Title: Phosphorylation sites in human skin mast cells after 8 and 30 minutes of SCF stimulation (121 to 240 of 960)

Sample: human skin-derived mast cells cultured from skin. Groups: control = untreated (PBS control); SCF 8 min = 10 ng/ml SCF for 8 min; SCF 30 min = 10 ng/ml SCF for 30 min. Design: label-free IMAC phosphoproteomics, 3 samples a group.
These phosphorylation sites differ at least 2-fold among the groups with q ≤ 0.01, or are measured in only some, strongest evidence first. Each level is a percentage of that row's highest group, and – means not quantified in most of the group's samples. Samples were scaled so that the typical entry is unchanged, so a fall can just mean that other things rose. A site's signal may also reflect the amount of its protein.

Gene	Site	Accession	Name	control	SCF 8 min	SCF 30 min
GBE1	T6	Q04446	1,4-alpha-glucan-branching enzyme	13	100	81
NUP98	T670	P52948	Nuclear pore complex protein Nup98-Nup96	11	86	100
ARHGEF2	S956	Q92974	Rho guanine nucleotide exchange factor 2	12	100	82
NFATC2	S225	Q13469	Nuclear factor of activated T-cells, cytoplasmic 2	5	62	100
ABRAXAS2	S280	Q15018	BRISC complex subunit Abraxas 2	14	55	100
WIZ	S1146	O95785	Protein Wiz	9	100	81
SNTB2	S222	Q13425	Beta-2-syntrophin	10	85	100
RPRD2	S1099	Q5VT52	Regulation of nuclear pre-mRNA domain-containing protein 2	12	93	100
ZZZ3	S113	Q8IYH5	ZZ-type zinc finger-containing protein 3	14	66	100
PDS5B	S1257	Q9NTI5	Sister chromatid cohesion protein PDS5 homolog B	13	100	86
ACBD3	S43	Q9H3P7	Golgi resident protein GCP60	12	66	100
GBF1	S1785	Q92538	Golgi-specific brefeldin A-resistance guanine nucleotide exchange factor 1	13	100	87
REM1	S18	O75628	GTP-binding protein REM 1	14	27	100
SRPK2	S497	P78362	SRSF protein kinase 2	9	61	100
CCNK	S340	O75909	Cyclin-K	100	17	12
CAST	S243	P20810	Calpastatin	8	75	100
DCK	S11	P27707	Deoxycytidine kinase	12	60	100
NIBAN2	S696	Q96TA1	Protein Niban 2	7	71	100
CCDC88B	S1475	A6NC98	Coiled-coil domain-containing protein 88B	14	89	100
STMN1	S63	P16949	Stathmin	13	45	100
PPP1R10	S313	Q96QC0	Serine/threonine-protein phosphatase 1 regulatory subunit 10	15	86	100
PRAG1	S745	Q86YV5	Inactive tyrosine-protein kinase PRAG1	12	79	100
LBH	S63	Q53QV2	Protein LBH	12	100	91
EPB41L1	S544	Q9H4G0	Band 4.1-like protein 1	15	86	100
DOK3	S194	Q7L591	Docking protein 3	12	35	100
AP3D1	S658	O14617	AP-3 complex subunit delta-1	6	100	61
NAPRT	S537	Q6XQN6	Nicotinate phosphoribosyltransferase	13	42	100
PRRC2A	S761	P48634	Protein PRRC2A	14	100	96
DTX3L	S202	Q8TDB6	E3 ubiquitin-protein ligase DTX3L	15	65	100
REM1	S24	O75628	GTP-binding protein REM 1	15	40	100
STAT5B	Y699	P51692	Signal transducer and activator of transcription 5B	11	100	58
SART1	S448	O43290	U4/U6.U5 tri-snRNP-associated protein 1	12	100	70
NELFE	S51	P18615	Negative elongation factor E	11	100	89
NHSL3	S504	Q9P206	NHS-like protein 3	100	14	16
SPTBN1	S2341	Q01082	Spectrin beta chain, non-erythrocytic 1	100	35	14
RAP1GAP2	T593	Q684P5	Rap1 GTPase-activating protein 2	7	100	51
TRIM33	S1119	Q9UPN9	E3 ubiquitin-protein ligase TRIM33	5	100	45
MEF2D	S251	Q14814	Myocyte-specific enhancer factor 2D	100	11	–
ARHGAP4	S906	P98171	Rho GTPase-activating protein 4	100	–	5
LMO7	S926	Q8WWI1	LIM domain only protein 7	100	14	13
ZC3HC1	S344	Q86WB0	Nuclear-interacting partner of ALK	16	73	100
PPFIBP2	S329	Q8ND30	Liprin-beta-2	14	90	100
INTS10	S231	Q9NVR2	Integrator complex subunit 10	15	77	100
KIT	Y568	P10721	Mast/stem cell growth factor receptor Kit	12	100	48
AKAP13	S2398	Q12802	A-kinase anchor protein 13	16	55	100
PBRM1	S39	Q86U86	Protein polybromo-1	13	100	38
PRRC2A	S1219	P48634	Protein PRRC2A	16	64	100
ABL2	S936	P42684	Tyrosine-protein kinase ABL2	16	67	100
HDC	S484	P19113	Histidine decarboxylase	100	20	16
LIMD1	S277	Q9UGP4	LIM domain-containing protein 1	14	48	100
JUN/JUND	S73	P05412	Transcription factor Jun	11	54	100
AHNAK	S5448	Q09666	Neuroblast differentiation-associated protein AHNAK	16	96	100
FHOD1	S523	Q9Y613	FH1/FH2 domain-containing protein 1	17	74	100
ZFP36L1	S92	Q07352	Zinc finger protein 36, C3H1 type-like 1	12	57	100
SLC9A1	S796	P19634	Sodium/hydrogen exchanger 1	14	100	73
THRAP3	S575	Q9Y2W1	Thyroid hormone receptor-associated protein 3	15	61	100
RAI1	S1311	A0A1W2PQJ7	Retinoic acid-induced protein 1	13	60	100
VWA5A	S634	O00534	von Willebrand factor A domain-containing protein 5A	9	100	74
BOD1L1	S2973	Q8NFC6	Biorientation of chromosomes in cell division protein 1-like 1	15	100	81
KIT	S959	P10721	Mast/stem cell growth factor receptor Kit	9	100	81
SLC30A6	S382	Q6NXT4	Zinc transporter 6	15	95	100
CENPV	T101	Q7Z7K6	Centromere protein V	11	52	100
EPB41L1	S461	Q9H4G0	Band 4.1-like protein 1	100	33	7
AGAP1	S422	Q9UPQ3	Arf-GAP with GTPase, ANK repeat and PH domain-containing protein 1	13	59	100
ARHGAP25	S362	P42331	Rho GTPase-activating protein 25	18	50	100
TP53BP1	S366	Q12888	TP53-binding protein 1	16	100	100
ARHGEF2	S960	Q92974	Rho guanine nucleotide exchange factor 2	15	100	89
NPM1	S125	P06748	Nucleophosmin	58	100	8
STMN1	S38	P16949	Stathmin	18	41	100
TOP2B	S1550	Q02880	DNA topoisomerase 2-beta	16	100	78
ATG2B	S255	Q96BY7	Autophagy-related protein 2 homolog B	17	75	100
ARRDC1	S292	Q8N5I2	Arrestin domain-containing protein 1	18	91	100
TBC1D2	S920	Q9BYX2	TBC1 domain family member 2A	100	20	13
AHNAK	S5552	Q09666	Neuroblast differentiation-associated protein AHNAK	15	47	100
TMC8	S722	Q8IU68	Transmembrane channel-like protein 8	18	98	100
AHNAK	S5739	Q09666	Neuroblast differentiation-associated protein AHNAK	100	7	9
CIC	S1514	Q96RK0	Protein capicua homolog	16	98	100
MICAL1	S617	Q8TDZ2	[F-actin]-monooxygenase MICAL1	10	51	100
BIN2	S259	A0A0A0MT10	Bridging integrator 2	7	100	35
RPS6KA1	S380	Q15418	Ribosomal protein S6 kinase alpha-1	13	100	64
SMIM1	S27	B2RUZ4	Small integral membrane protein 1	11	77	100
PPP1R18	S432	Q6NYC8	Phostensin	14	97	100
TBC1D14	S91	Q9P2M4	TBC1 domain family member 14	8	45	100
NOP2	S58	P46087	28S rRNA (cytosine(4447)-C(5))-methyltransferase	11	100	84
SASH3	S38	O75995	SAM and SH3 domain-containing protein 3	16	100	80
DAP	S3	P51397	Death-associated protein 1	15	65	100
CHAMP1	S382	Q96JM3	Chromosome alignment-maintaining phosphoprotein 1	13	60	100
NECAP2	S181	Q9NVZ3	Adaptin ear-binding coat-associated protein 2	18	82	100
FAM162A	S13	Q96A26	Protein FAM162A	9	100	68
VWA5A	S673	O00534	von Willebrand factor A domain-containing protein 5A	11	100	31
NCBP1	S22	Q09161	Nuclear cap-binding protein subunit 1	12	100	89
APOBR	S973	A0A4V7I447	Apolipoprotein B receptor	16	51	100
TNIP1	S77	Q15025	TNFAIP3-interacting protein 1	9	68	100
BCLAF3	S192	A2AJT9	BCLAF1 and THRAP3 family member 3	11	84	100
CIC	S423	Q96RK0	Protein capicua homolog	19	99	100
FMNL1	S1031	O95466	Formin-like protein 1	100	22	12
EVI2B	S294	P34910	Protein EVI2B	100	24	20
TNIK	T581	Q9UKE5	TRAF2 and NCK-interacting protein kinase	100	47	18
CALM3	Y100	P0DP25	Calmodulin-3	17	88	100
SCRIB	S1394	A0A0G2JMS7	Protein scribble homolog	18	69	100
AHNAK	S4850	Q09666	Neuroblast differentiation-associated protein AHNAK	14	70	100
ATXN2L	S111	Q8WWM7	Ataxin-2-like protein	18	54	100
HMGXB4	S497	Q9UGU5	HMG domain-containing protein 4	17	67	100
TNS1	S1024	Q9HBL0	Tensin-1	15	100	69
PALM2AKAP2	S383	Q9Y2D5	PALM2-AKAP2 fusion protein	17	100	88
AHNAK	S511	Q09666	Neuroblast differentiation-associated protein AHNAK	12	81	100
STX7	S129	O15400	Syntaxin-7	13	70	100
CIC	S1648	Q96RK0	Protein capicua homolog	14	100	88
NBEAL2	T1867	Q6ZNJ1	Neurobeachin-like protein 2	9	74	100
PAK2	S152	Q13177	Serine/threonine-protein kinase PAK 2	18	47	100
CHAMP1	S603	Q96JM3	Chromosome alignment-maintaining phosphoprotein 1	14	68	100
PATL1	S184	Q86TB9	Protein PAT1 homolog 1	17	100	100
MICAL3	S977	Q7RTP6	[F-actin]-monooxygenase MICAL3	100	29	18
NIBAN2	S641	Q96TA1	Protein Niban 2	11	100	65
CDK13	S525	Q14004	Cyclin-dependent kinase 13	100	68	18
SCRIB	S1367	A0A0G2JMS7	Protein scribble homolog	19	66	100
PHACTR2	S237	O75167	Phosphatase and actin regulator	100	27	16
YAF2	S6	Q8IY57	YY1-associated factor 2	100	13	28
PPP1R12C	S509	Q9BZL4	Protein phosphatase 1 regulatory subunit 12C	19	82	100
MICALL2	S247	Q8IY33	MICAL-like protein 2	100	12	13